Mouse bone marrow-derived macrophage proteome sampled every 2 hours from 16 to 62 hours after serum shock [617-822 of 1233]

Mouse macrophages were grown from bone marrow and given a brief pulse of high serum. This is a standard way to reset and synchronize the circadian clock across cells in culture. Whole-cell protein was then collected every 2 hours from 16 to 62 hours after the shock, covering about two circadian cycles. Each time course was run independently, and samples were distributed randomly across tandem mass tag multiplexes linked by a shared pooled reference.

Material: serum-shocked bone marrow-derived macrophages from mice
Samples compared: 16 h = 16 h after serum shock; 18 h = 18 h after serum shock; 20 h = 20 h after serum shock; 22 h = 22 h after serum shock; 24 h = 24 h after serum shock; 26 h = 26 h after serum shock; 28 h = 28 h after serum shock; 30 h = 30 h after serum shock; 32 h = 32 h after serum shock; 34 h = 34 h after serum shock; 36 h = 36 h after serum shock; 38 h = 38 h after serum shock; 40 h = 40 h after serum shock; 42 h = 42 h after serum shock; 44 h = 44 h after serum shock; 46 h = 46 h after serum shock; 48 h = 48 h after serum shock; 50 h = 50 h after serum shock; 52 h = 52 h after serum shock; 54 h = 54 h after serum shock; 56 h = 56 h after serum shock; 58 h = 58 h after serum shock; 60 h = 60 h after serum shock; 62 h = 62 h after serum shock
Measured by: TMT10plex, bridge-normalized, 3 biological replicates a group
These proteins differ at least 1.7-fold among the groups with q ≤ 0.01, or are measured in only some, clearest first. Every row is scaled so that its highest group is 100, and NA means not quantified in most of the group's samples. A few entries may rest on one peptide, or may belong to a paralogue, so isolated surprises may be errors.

Gene,Accession,16 h,18 h,20 h,22 h,24 h,26 h,28 h,30 h,32 h,34 h,36 h,38 h,40 h,42 h,44 h,46 h,48 h,50 h,52 h,54 h,56 h,58 h,60 h,62 h
Kct2,Q8K201,90,100,81,77,81,71,62,48,73,67,53,63,55,NA,62,40,52,52,35,NA,50,53,51,42
Npy,P57774,NA,NA,NA,NA,NA,100,84,NA,58,NA,31,39,37,NA,NA,NA,25,29,NA,NA,NA,NA,NA,NA
Usp25,P57080,100,85,91,89,86,92,85,87,86,76,80,77,78,69,69,67,62,70,72,67,68,70,58,65
Tbl3,Q8C4J7,100,86,93,89,80,76,76,76,74,70,70,65,62,58,60,51,68,65,62,57,58,57,57,57
Slc23a2,Q9EPR4,100,76,75,79,86,66,74,66,55,56,94,53,74,51,56,63,54,48,53,44,55,36,59,34
Pdlim7,Q3TJD7,64,76,100,67,78,67,46,60,41,68,NA,47,46,39,50,32,47,41,48,38,42,50,50,36
Slc8b1,Q925Q3,41,24,34,36,25,31,NA,33,38,36,43,NA,41,47,55,36,89,NA,53,81,80,100,54,78
Pex13,Q9D0K1,90,100,84,88,76,81,83,72,77,66,69,59,54,55,62,62,58,56,54,57,57,55,65,59
Utp4,Q8R2N2,100,89,97,91,81,78,77,72,75,77,67,66,60,67,62,60,62,59,59,60,59,61,47,56
Peli2,Q8BST6,NA,44,49,38,56,NA,65,69,66,NA,78,72,84,90,83,90,NA,75,92,100,76,74,82,89
Heatr3,Q8BQM4,100,92,84,69,70,68,69,71,75,80,65,58,55,50,53,43,98,57,49,48,53,60,44,47
Hacl1,Q9QXE0,76,73,81,83,100,81,86,89,92,90,79,80,68,66,61,62,63,64,57,55,63,55,51,53
Phf1,Q9Z1B8,46,44,49,42,46,54,69,NA,57,72,80,NA,67,80,71,NA,88,NA,71,83,82,100,52,NA
Pex3,Q9QXY9,85,94,95,90,91,82,87,98,100,86,64,78,62,63,61,55,52,62,56,56,63,67,51,55
C3ar1,O09047,44,45,52,50,51,54,58,60,57,67,59,51,61,90,80,71,81,70,83,82,100,98,84,70
Syn1,O88935,98,98,100,93,96,81,81,85,80,81,72,66,69,66,78,64,74,65,57,65,60,55,52,54
Hfe,P70387,52,53,54,51,63,61,68,68,67,63,75,72,62,67,93,78,82,76,95,95,100,85,82,86
Htra1,Q9R118,NA,39,64,50,40,NA,25,25,17,NA,24,32,22,NA,44,32,NA,38,58,NA,NA,NA,100,48
Dpep2,Q8C255,84,82,90,92,95,84,93,100,85,76,79,84,65,60,68,61,61,78,46,42,46,45,49,48
Mad2l1,Q9Z1B5,69,74,100,78,81,64,91,80,94,93,65,67,67,67,56,50,56,55,58,59,56,65,42,40
Dab2,P98078,96,100,93,89,85,83,73,69,80,57,64,75,60,55,59,63,59,56,49,55,49,45,53,49
E9Q842,E9Q842,78,84,82,100,78,NA,56,69,69,NA,NA,73,59,46,24,53,46,44,49,46,43,60,49,47
Pex26,Q8BGI5,77,93,84,70,75,79,92,87,100,76,55,40,60,54,48,42,38,36,48,45,44,60,42,24
Foxo3,Q9WVH4,58,62,56,54,66,63,76,73,72,72,79,89,90,86,88,100,96,96,91,95,87,83,97,91
Cluh,Q5SW19,100,99,93,91,84,79,72,70,73,61,74,67,61,59,62,52,64,63,61,63,60,63,59,66
Fnbp1l,E9PUK3,80,100,90,77,78,86,82,69,83,68,65,67,55,57,58,65,60,59,52,48,46,43,52,43
Pask,Q8CEE6,79,99,95,94,100,83,81,86,91,77,78,82,76,70,61,63,70,70,66,67,61,64,54,50
Tpp1,O89023,54,61,60,58,45,62,48,58,56,63,55,60,53,72,58,61,67,70,77,83,85,94,91,100
Nipal3,Q8BGN5,57,63,49,50,62,77,64,75,78,89,NA,87,97,90,84,78,92,88,92,100,99,100,78,92
Arsg,Q3TYD4,NA,NA,NA,38,NA,NA,NA,53,NA,NA,NA,NA,NA,60,74,57,NA,NA,99,91,100,NA,91,NA
Gdf15,Q9Z0J7,46,40,49,59,38,45,37,37,41,55,40,41,49,52,46,49,73,48,67,83,100,95,77,86
Pdcd11,Q6NS46,89,100,96,90,85,83,78,80,80,73,67,58,61,60,58,56,63,59,59,52,58,60,49,46
Il1rap,Q61730,97,93,100,92,83,78,79,76,80,72,73,67,58,59,63,62,58,60,55,60,59,58,63,56
Cep55,Q8BT07,67,80,82,71,96,72,77,82,91,79,75,100,85,67,49,77,59,60,52,53,46,42,53,39
Pex12,Q8VC48,94,95,97,98,100,98,80,90,88,91,97,NA,69,61,71,69,59,NA,46,49,56,58,59,64
Zbtb38,Q3LR78,41,53,59,58,56,72,73,75,63,84,79,NA,85,96,69,82,77,NA,88,100,85,98,89,98
Dnajc21,E9Q8D0,84,79,84,96,85,100,76,75,70,91,64,70,62,47,62,58,56,57,52,51,51,66,41,52
Mcmbp,Q8R3C0,98,84,100,82,77,73,70,69,58,62,64,58,77,50,57,47,52,52,63,58,54,49,45,55
F7DBB3,F7DBB3,52,46,48,62,64,63,64,71,67,NA,80,75,84,84,88,83,97,94,81,78,89,92,100,96
Cgas,Q8C6L5,100,95,99,90,92,98,82,80,93,92,75,70,67,67,62,66,64,60,59,55,57,56,54,45
Nol7,Q9D7Z3,83,100,83,67,75,71,65,63,59,58,54,53,62,53,48,60,55,53,59,52,54,52,63,51
Ezh2,Q61188,89,100,92,93,85,89,77,77,76,63,69,65,66,55,45,57,61,52,45,52,43,48,41,42
Mybbp1a,Q7TPV4,92,99,91,93,92,100,77,76,74,67,74,67,67,65,71,61,64,60,62,60,59,59,53,60
Pdcl3,Q8BVF2,87,100,88,93,86,79,76,72,70,79,66,67,58,63,59,69,60,60,60,61,64,65,65,65
Trex1,Q91XB0,100,72,87,88,78,67,73,67,63,64,80,68,56,55,62,61,54,63,60,57,53,55,48,61
Clec4a,Q9QZ15,94,NA,NA,67,88,87,100,75,87,NA,81,65,69,61,72,51,70,55,43,50,NA,40,44,34
Arl5c,Q6P068,30,49,39,33,32,31,57,45,61,46,50,55,58,66,66,51,50,86,82,77,100,98,82,69
Pmvk,Q9D1G2,92,78,90,100,78,84,83,70,80,90,84,61,64,49,57,62,55,54,46,66,53,53,44,46
Dapk1,Q80YE7,100,93,81,91,77,79,77,76,80,71,73,74,68,69,64,66,68,63,65,60,58,57,55,47
Dag1,Q62165,95,100,93,91,96,94,75,76,76,78,62,66,48,51,55,50,58,52,59,54,59,63,54,53
Cdc27,A2A6Q5,92,98,100,99,95,94,85,79,89,74,69,79,71,60,67,59,57,61,59,57,61,65,60,59
Mfsd8,Q8BH31,48,38,47,42,46,40,50,39,52,57,45,43,55,76,52,51,67,64,78,90,84,100,88,87
Utp18,Q5SSI6,91,98,100,95,87,73,75,74,71,73,64,61,66,64,56,70,53,52,61,60,63,65,60,55
Wbp4,Q61048,84,100,96,83,86,82,74,80,77,80,68,74,60,68,62,65,63,56,66,60,61,54,67,58
Nes,Q6P5H2,91,96,100,83,77,70,75,78,69,74,68,66,62,54,56,64,56,58,58,55,47,51,59,55
Wipf2,Q6PEV3,68,NA,NA,90,NA,NA,NA,91,NA,NA,NA,NA,NA,94,NA,100,22,NA,NA,100,NA,NA,95,NA
Nol11,Q8BJW5,93,100,92,87,77,79,76,76,81,73,74,67,65,60,65,57,55,61,60,59,58,59,48,64
Mbd3,Q9Z2D8,86,100,87,75,89,83,68,66,67,56,56,65,61,54,58,54,48,45,50,51,48,45,51,51
E9Q3T3,E9Q3T3,50,65,68,62,74,81,70,68,100,NA,71,76,64,64,40,63,50,44,55,52,41,58,37,37
C5ar1,P30993,100,93,84,89,66,74,64,60,61,58,63,63,46,47,48,50,52,74,44,31,44,36,60,85
Rfc5,Q9D0F6,93,96,98,95,95,93,90,87,100,94,89,86,85,84,73,77,65,79,69,64,65,71,51,58
Ifitm2,Q99J93,47,56,44,50,39,37,43,39,39,41,47,39,47,45,50,50,64,59,52,52,61,61,69,100
Smc2,Q8CG48,84,95,100,89,91,85,85,85,85,80,77,94,83,72,60,80,66,62,61,60,57,57,58,52
Psd3,Q2PFD7,97,94,94,100,95,90,89,94,91,83,78,76,75,69,74,72,74,74,58,61,59,58,60,68
Bud23,Q9CY21,100,92,78,78,71,94,65,71,69,72,69,56,64,61,55,60,69,59,55,59,62,56,52,46
Rab5a,Q9CQD1,52,59,52,55,51,60,57,57,52,56,58,66,59,61,62,67,66,66,66,59,62,59,83,100
Msr1,P30204,91,100,86,82,77,82,69,69,68,66,64,78,62,62,54,54,47,55,50,51,47,42,60,60
Cdadc1,Q8BMD5,46,53,58,62,NA,NA,74,65,NA,71,NA,79,NA,89,91,77,NA,79,96,98,100,96,94,89
H2-M3,Q31093,76,77,100,68,85,79,69,66,68,99,NA,53,49,50,58,33,52,49,55,55,68,76,49,49
Rsl24d1,Q99L28,98,100,87,87,66,71,58,68,68,58,61,61,56,48,55,56,58,45,64,52,50,53,57,54
Chil3,O35744,34,33,39,36,36,32,43,38,37,40,37,39,42,44,53,45,60,54,62,66,66,60,100,74
Ptgs1,P22437,58,50,56,58,50,56,64,54,64,72,69,69,64,74,76,73,76,82,91,90,100,93,93,94
Il4r,P16382,55,60,70,52,50,43,67,67,52,70,81,68,64,70,90,87,81,86,92,87,100,87,97,77
Fnip2,D3YUC5,53,55,71,60,87,92,100,89,98,94,86,71,89,68,70,55,48,55,68,64,66,69,45,44
Mafg,O54790,100,98,89,96,73,81,69,72,67,65,61,70,66,61,61,65,53,59,58,57,59,61,51,62
Slc6a6,O35316,72,61,65,100,56,69,40,38,42,41,46,37,43,42,46,34,37,37,37,38,40,53,25,39
B4galt1,P15535,91,88,100,94,98,85,92,90,83,84,81,77,77,73,76,68,54,57,69,68,65,65,54,53
Abcd1,P48410,100,92,92,89,98,83,95,90,91,88,85,79,71,68,67,63,58,61,54,55,59,57,52,58
Kctd21,Q3URF8,46,46,56,47,57,55,57,60,59,67,62,62,55,76,81,61,80,65,87,83,92,100,73,76
Atp8b4,A2ANX3,100,97,92,97,82,80,68,69,90,80,85,56,67,59,54,57,57,48,53,54,52,66,49,53
Dst,S4R1P5,89,94,92,100,78,78,69,71,74,58,63,65,59,57,56,63,59,59,67,61,66,61,60,54
Rere,Q80TZ9,34,33,36,40,48,45,54,62,56,53,56,58,62,69,63,65,50,60,60,78,58,48,100,69
Pno1,Q9CPS7,74,88,85,100,70,66,59,67,56,56,61,50,55,58,53,42,26,43,55,41,48,51,59,45
Socs6,Q9JLY0,41,40,42,50,50,59,62,67,66,67,75,78,78,81,78,79,97,73,99,100,89,73,90,78
Brip1,Q5SXJ3,78,NA,NA,72,NA,91,NA,73,NA,100,74,NA,70,47,56,45,59,NA,NA,38,36,42,38,NA
Scamp2,Q9ERN0,41,47,43,57,46,55,59,70,53,54,58,57,68,100,80,NA,77,69,84,84,78,80,86,84
Mis18a,Q9CZJ6,NA,NA,NA,NA,NA,100,79,NA,79,82,68,58,NA,NA,NA,NA,NA,34,NA,NA,NA,28,NA,NA
Pgghg,Q8BP56,63,57,58,54,59,62,59,64,56,64,64,61,56,60,64,68,72,70,86,79,85,93,100,88
Suz12,Q80U70,84,90,89,100,82,85,77,76,75,71,74,70,71,69,61,65,74,65,59,63,57,58,61,63
Rex1bd,Q9CYZ6,NA,100,74,NA,55,61,45,NA,44,35,34,39,NA,NA,27,NA,NA,31,NA,NA,28,36,NA,NA
Capn5,O08688,87,80,81,76,84,85,100,87,99,94,99,93,79,80,83,77,74,86,57,62,66,68,55,55
Mdfic,Q8BX65,91,94,88,100,84,86,78,75,79,72,78,72,68,65,63,65,NA,50,55,58,54,60,53,56
Myo1e,E9Q634,100,81,84,87,84,86,75,78,77,73,73,68,64,63,64,58,65,63,50,47,52,58,57,53
Epdr1,Q99M71,44,55,53,NA,49,45,45,47,45,55,48,57,50,56,NA,NA,59,58,81,76,85,80,98,100
Clec2d,Q91V08,51,48,43,40,58,63,72,77,78,100,81,74,94,91,75,68,74,76,71,68,77,84,61,55
Plcb4,Q91UZ1,94,90,100,86,91,84,79,82,82,70,72,80,67,54,53,57,49,67,53,54,52,61,48,53
Col6a3,E9PWQ3,36,51,68,80,42,42,39,43,25,44,31,27,26,34,46,37,NA,31,52,36,37,51,100,42
Slx9,P58468,89,100,87,89,95,82,76,69,82,70,74,65,61,59,61,58,61,58,57,65,62,62,59,62
Lrp1,Q91ZX7,93,98,95,92,95,100,92,85,87,82,88,84,80,66,68,71,66,72,58,56,61,58,68,59
Aldh7a1,Q9DBF1,52,55,59,61,60,67,68,68,70,71,71,71,71,70,75,84,82,80,85,82,86,85,100,84
B4galnt1,Q09200,96,100,94,89,86,81,74,80,81,76,77,75,70,68,77,64,69,71,64,57,63,64,56,64
Shq1,Q7TMX5,100,95,92,93,74,75,65,66,65,56,54,60,59,54,54,52,44,47,53,59,66,57,60,63
Xpo5,Q924C1,100,82,98,81,84,87,86,87,85,78,75,58,68,57,69,53,65,61,61,61,64,68,42,46
Crybg1,E9PVP1,100,82,80,94,83,72,65,61,57,NA,61,62,53,45,52,43,50,51,40,40,40,46,43,41
Cd109,Q8R422,51,50,53,60,85,83,93,100,97,79,80,78,72,51,69,53,62,77,41,34,46,64,45,45
Gemin5,Q8BX17,100,97,95,86,89,84,87,82,82,79,75,72,73,68,68,62,72,65,70,65,74,70,54,70
Utp20,Q5XG71,94,100,99,90,79,85,77,77,77,74,68,54,56,59,52,50,68,50,57,53,54,57,49,53
Glb1l,Q8VC60,48,49,54,47,52,54,57,61,60,74,54,52,58,60,71,72,61,72,80,76,98,78,88,100
Isyna1,Q9JHU9,91,89,94,100,86,83,69,71,74,76,81,73,70,65,68,74,63,62,63,57,66,64,54,62
Nrdc,Q8BHG1,100,89,86,88,79,77,77,73,72,65,70,66,62,64,63,61,67,60,60,64,59,64,54,62
Utp6,Q8VCY6,99,100,93,89,79,96,80,78,82,69,74,68,72,64,63,47,70,62,65,64,68,68,55,61
Ncapg2,Q6DFV1,74,94,100,77,93,91,95,100,94,89,90,82,85,66,70,56,65,63,69,68,65,70,40,52
Nde1,Q9CZA6,82,100,93,92,88,94,79,76,85,80,65,76,64,51,58,61,52,53,55,51,52,53,63,61
Zwilch,Q8R060,74,80,87,73,90,72,82,76,88,100,73,73,79,53,58,41,58,46,58,62,61,73,39,38
Nek6,Q9ES70,100,69,80,98,71,78,64,64,55,58,64,64,59,63,55,43,47,52,63,50,53,60,73,58
Tbc1d10a,P58802,53,53,58,57,57,60,71,66,66,72,67,69,71,76,72,75,69,74,83,72,84,100,76,85
Wdr43,Q6ZQL4,96,100,96,80,88,83,82,76,76,74,67,70,67,64,65,60,57,55,60,55,62,67,53,60
Swi5,Q8K3D3,95,100,91,84,79,87,65,70,68,62,51,62,58,54,57,55,49,51,52,64,50,58,50,55
Utp11,Q9CZJ1,99,96,100,94,97,82,73,85,69,80,66,75,74,65,68,54,74,71,85,64,75,69,93,72
Xrcc4,Q924T3,89,100,92,93,90,85,73,74,68,74,71,74,52,64,54,55,58,64,62,63,54,64,62,62
Ern1,Q9EQY0,42,42,43,52,54,56,67,71,82,66,100,62,67,69,75,70,72,79,56,59,66,81,61,69
E9PYB0,E9PYB0,46,47,48,59,66,62,62,71,63,NA,76,74,85,86,92,92,77,91,79,76,88,92,100,91
Neurl3,Q8CJC5,NA,NA,NA,43,51,NA,65,69,68,NA,60,69,NA,91,89,90,NA,88,94,100,96,72,93,79
Mfsd14a,P70187,99,97,95,88,NA,88,NA,81,100,78,NA,72,76,NA,NA,30,89,80,NA,NA,NA,91,46,65
Oxld1,Q9CR10,45,52,55,49,45,49,57,66,52,61,43,73,71,82,73,81,NA,92,81,90,87,86,100,95
Iigp1c,Q3UED7,100,63,65,75,62,66,58,55,49,NA,47,42,43,37,57,48,41,43,31,36,40,33,42,36
Ifih1,Q8R5F7,100,65,80,74,74,63,63,68,60,66,76,64,59,55,64,62,58,63,52,54,53,59,49,57
Dut,Q9CQ43,87,100,95,98,98,72,68,60,75,65,71,60,67,62,68,62,64,61,51,63,62,58,62,56
Plxnc1,Q9QZC2,67,57,58,59,66,65,72,77,68,79,84,77,83,88,85,74,94,80,92,87,95,100,81,87
Ms4a6b,Q99N09,NA,23,29,NA,NA,NA,NA,NA,NA,38,NA,NA,NA,31,NA,NA,NA,NA,75,100,80,69,NA,NA
Mknk1,O08605,62,66,62,64,56,68,66,69,76,74,74,57,69,86,84,95,97,85,95,96,100,94,98,82
Wdr75,Q3U821,100,93,96,91,81,78,81,78,83,77,70,69,67,62,68,49,67,64,63,61,62,69,46,65
Tsc22d1,D3Z0V7,52,59,52,52,46,54,59,62,63,52,55,57,57,69,50,77,66,64,75,77,74,72,100,80
Pak1ip1,Q9DCE5,83,98,100,88,77,73,74,71,74,73,73,47,66,54,50,46,69,59,54,49,53,58,32,35
Decr1,Q9CQ62,58,66,61,56,65,70,62,64,63,62,64,71,75,90,77,77,76,80,94,91,100,77,92,97
Mpv17,P19258,40,45,53,44,52,64,67,64,73,65,55,60,75,77,61,80,65,74,83,79,91,100,68,67
Q80Z60,Q80Z60,NA,NA,NA,90,100,NA,76,83,74,NA,67,64,NA,55,51,53,NA,52,51,54,49,49,43,52
Mpst,Q99J99,56,58,62,61,67,70,74,70,71,77,77,78,80,84,87,83,93,89,89,83,92,92,99,100
Gm5431,Q5NCB3,64,48,61,59,65,61,76,81,69,76,86,100,94,100,92,83,73,87,95,89,87,92,66,89
Lipa,Q9Z0M5,61,56,54,56,57,61,54,50,54,48,51,56,52,61,56,61,67,78,72,78,88,100,84,99
Cdyl2,Q9D5D8,87,100,100,NA,90,81,74,NA,86,73,76,60,70,NA,NA,NA,71,59,NA,NA,NA,63,NA,54
Kat2b,Q9JHD1,52,57,56,47,52,53,60,47,46,55,63,51,73,63,59,62,79,60,94,100,85,69,80,90
Inpp4b,Q6P1Y8,79,88,100,86,84,83,73,76,72,73,66,61,61,61,63,57,70,67,65,54,61,61,41,44
Sulf2,Q8CFG0,35,NA,NA,38,NA,NA,NA,36,NA,NA,NA,NA,NA,71,NA,57,60,NA,NA,100,NA,NA,92,NA
Ifitm3,Q9CQW9,66,71,56,61,54,63,46,35,47,50,40,64,42,49,45,49,54,88,60,61,55,66,73,100
Pola2,P33611,86,96,97,100,98,94,83,81,88,75,88,88,84,77,67,74,84,67,60,64,57,52,60,54
Rrp7a,Q9D1C9,88,100,86,90,79,76,69,66,74,64,63,67,63,47,55,58,60,66,56,51,60,47,58,58
Pinx1,Q9CZX5,100,NA,NA,98,NA,65,61,60,54,53,47,35,35,NA,38,45,41,34,NA,NA,NA,32,NA,39
Ncapd2,Q8K2Z4,86,84,100,77,88,82,89,87,90,80,71,81,77,72,58,68,65,58,59,55,54,56,42,43
Asah1,Q9WV54,58,56,52,53,51,55,48,50,44,45,53,57,54,63,59,60,61,60,79,84,71,59,100,87
Gins3,Q9CY94,96,95,98,95,98,99,85,81,95,92,79,100,79,69,70,78,59,62,63,75,56,58,63,53
Rnf213,E9Q555,100,77,85,90,88,75,72,78,75,71,77,70,65,58,69,63,63,70,60,61,59,65,54,63
Cd82,P40237,52,51,53,44,52,68,67,75,73,70,85,76,78,75,80,76,96,100,100,92,97,86,87,90
Folr2,Q05685,75,52,79,68,95,85,89,79,67,66,100,67,65,52,57,57,50,56,41,42,30,32,36,33
Xaf1,Q5NBU8,100,58,68,75,69,60,66,70,62,55,66,61,51,47,51,51,55,49,41,46,39,40,44,46
Ip6k1,Q6PD10,49,52,55,58,51,61,79,68,81,78,70,78,74,73,92,71,84,72,93,100,86,91,78,79
Sfr1,Q8BP27,90,99,88,88,100,86,80,63,72,66,65,67,65,54,59,57,52,41,49,51,46,52,51,50
Slc25a24,Q8BMD8,51,58,58,61,63,67,64,61,64,75,65,72,76,82,78,87,71,76,86,78,85,87,100,90
Bms1,Q6PGF5,96,100,100,91,90,83,88,86,87,73,81,67,80,68,74,58,50,63,64,66,60,60,62,54
Mecr,Q9DCS3,61,57,63,64,64,69,64,67,68,70,69,75,74,82,75,88,76,88,84,85,81,81,100,89
Rexo4,Q6PAQ4,88,100,87,91,93,93,69,73,80,61,69,72,69,65,66,68,65,62,65,71,63,57,79,69
Rassf1,Q99MK9,100,98,88,73,78,74,82,75,77,83,63,65,61,54,66,51,55,51,64,57,60,58,48,57
Cfp,P11680,100,93,93,88,76,56,59,64,58,50,61,56,NA,58,51,65,NA,59,51,73,62,40,55,66
Fads2,Q9Z0R9,NA,100,97,94,99,NA,100,99,96,NA,91,60,87,NA,47,47,NA,34,74,NA,NA,NA,51,31
Slc4a10,Q5DTL9,100,83,99,77,80,70,72,67,63,62,44,NA,45,50,47,54,45,NA,53,49,49,38,41,35
Skp2,Q9Z0Z3,NA,NA,NA,NA,82,NA,NA,NA,100,NA,54,NA,25,NA,NA,NA,NA,NA,NA,NA,NA,NA,NA,NA
Usp1,Q8BJQ2,75,95,100,78,85,73,61,67,69,NA,68,53,61,58,56,48,66,46,51,56,55,48,55,33
Nr2c2,P49117,55,61,59,50,59,62,62,73,68,80,76,78,78,92,88,90,78,79,96,100,85,93,81,79
Ctsa,P16675,51,47,60,52,60,57,51,53,53,58,67,61,66,66,58,78,68,78,67,74,71,62,93,100
Itgb1,P09055,100,98,89,93,91,93,77,76,73,62,70,63,63,48,50,60,60,60,48,51,51,52,67,59
Hycc1,Q6P9N1,56,57,59,60,65,83,76,66,77,70,79,70,79,84,86,92,83,80,86,88,85,91,74,100
Nasp,Q99MD9,84,100,85,80,84,78,74,72,73,62,69,76,65,73,62,70,58,50,57,70,52,53,50,50
Zdhhc14,Q8BQQ1,54,49,52,46,41,51,64,60,64,65,58,67,63,70,73,55,79,84,88,80,92,100,70,98
Gclm,O09172,80,100,86,82,83,72,62,67,69,65,61,67,60,60,55,55,56,56,57,57,54,49,54,53
Noc3l,Q8VI84,100,96,94,92,87,83,80,81,80,73,67,61,62,65,68,53,70,65,70,69,67,73,46,56
Cd36,Q08857,100,96,73,97,89,97,94,85,91,74,80,72,81,53,64,52,61,75,40,44,47,39,47,55
Btf3,Q64152,90,100,75,80,76,63,64,64,57,51,55,64,56,54,57,53,57,60,57,55,53,50,57,65
Agtpbp1,Q641K1,86,100,81,93,88,75,68,68,66,73,71,65,67,57,64,67,63,60,64,55,48,54,58,54
Slc39a6,Q8C145,91,93,100,100,79,82,89,73,78,76,71,66,68,63,58,58,63,57,57,61,64,70,51,42
Luzp1,Q8R4U7,88,95,88,100,86,74,72,75,72,64,67,68,60,58,71,62,57,61,57,64,56,62,67,64
Rab11fip5,Q8R361,55,53,55,59,55,60,61,63,61,57,64,68,68,80,83,77,86,85,83,90,75,65,100,92
Pttg1ip,Q8R143,45,41,43,43,42,54,28,47,32,48,38,57,63,73,62,88,78,92,72,80,69,50,84,100
Dennd1c,Q8CFK6,71,76,100,72,84,77,83,71,85,88,81,68,82,50,72,47,73,72,51,69,81,59,39,60
Tha1,Q6XPS7,53,54,51,56,51,62,62,71,64,69,62,86,64,85,86,83,88,100,87,92,96,92,96,92
Dusp22,Q99N11,52,57,53,59,56,56,70,65,62,59,65,65,65,85,73,79,74,72,98,100,96,80,64,85
Slfn2,Q9Z0I6,100,84,92,79,74,75,78,73,79,76,64,59,61,53,57,53,61,57,59,54,67,60,50,57
Hcfc2,Q9D968,100,77,74,89,66,82,66,60,70,76,72,68,63,48,50,79,66,60,52,46,42,54,54,51
Srebf2,Q3U1N2,32,10,10,10,11,NA,NA,14,NA,44,NA,NA,NA,100,7,9,NA,NA,7,25,16,43,9,11
Prmt3,Q922H1,97,75,99,94,90,100,83,81,80,72,93,80,90,64,71,62,51,60,69,63,64,67,63,67
Golim4,Q8BXA1,88,89,91,100,88,80,63,73,79,70,68,75,65,55,64,71,54,60,64,52,56,52,54,61
Uck2,Q99PM9,90,92,100,90,80,80,75,70,72,68,72,65,68,65,65,68,53,61,60,55,57,55,56,66
Sesn1,P58006,54,46,54,49,59,58,53,62,56,64,75,65,79,84,91,89,88,85,91,100,94,92,70,96
Cbr4,Q91VT4,66,56,65,71,64,74,78,75,76,82,83,87,77,90,92,87,88,92,87,83,92,92,94,100
Pld3,O35405,51,48,50,47,49,60,59,58,66,58,57,61,59,66,54,53,57,56,83,76,78,100,62,86
Stard8,Q8K031,63,61,57,51,63,61,66,70,67,64,84,66,77,81,76,84,88,76,88,100,100,71,81,79
Pphln1,G3X959,79,100,78,77,70,68,70,68,63,58,57,74,59,63,61,66,51,61,62,68,56,59,66,59
Zcchc2,Q69ZB8,100,82,76,87,68,63,59,65,63,51,58,52,49,50,58,48,57,51,47,48,46,49,65,53
9930111J21Rik1,Q5SVP0,56,43,55,51,57,58,83,79,82,91,83,90,85,82,94,70,89,95,90,81,90,100,52,59
Aldh2,P47738,46,51,45,49,48,51,55,53,55,48,59,59,61,61,62,82,68,64,65,61,64,58,100,78
Gpr107,Q8BUV8,97,100,94,92,76,71,76,73,76,76,67,73,59,62,63,70,66,68,57,60,60,62,51,60
Amd1,P0DMN7,NA,85,100,NA,69,68,55,NA,61,61,51,42,43,NA,NA,NA,NA,35,NA,NA,NA,58,NA,44
Ugcg,O88693,98,94,100,92,65,65,53,56,65,58,47,NA,39,43,47,38,NA,NA,62,54,69,67,50,59
Gnpat,P98192,97,100,93,100,95,86,84,82,80,81,64,61,60,68,59,55,60,51,54,55,61,59,43,43
Pank1,Q8K4K6,96,100,99,93,83,80,83,76,81,86,81,78,71,65,61,55,73,74,58,59,64,64,47,63
Iscu,Q9D7P6,63,59,58,62,64,54,71,70,68,63,67,74,78,73,85,78,74,86,79,76,80,82,100,85
Fh,P97807,64,60,57,65,63,67,65,66,67,64,70,70,76,79,78,86,84,78,78,79,79,74,100,94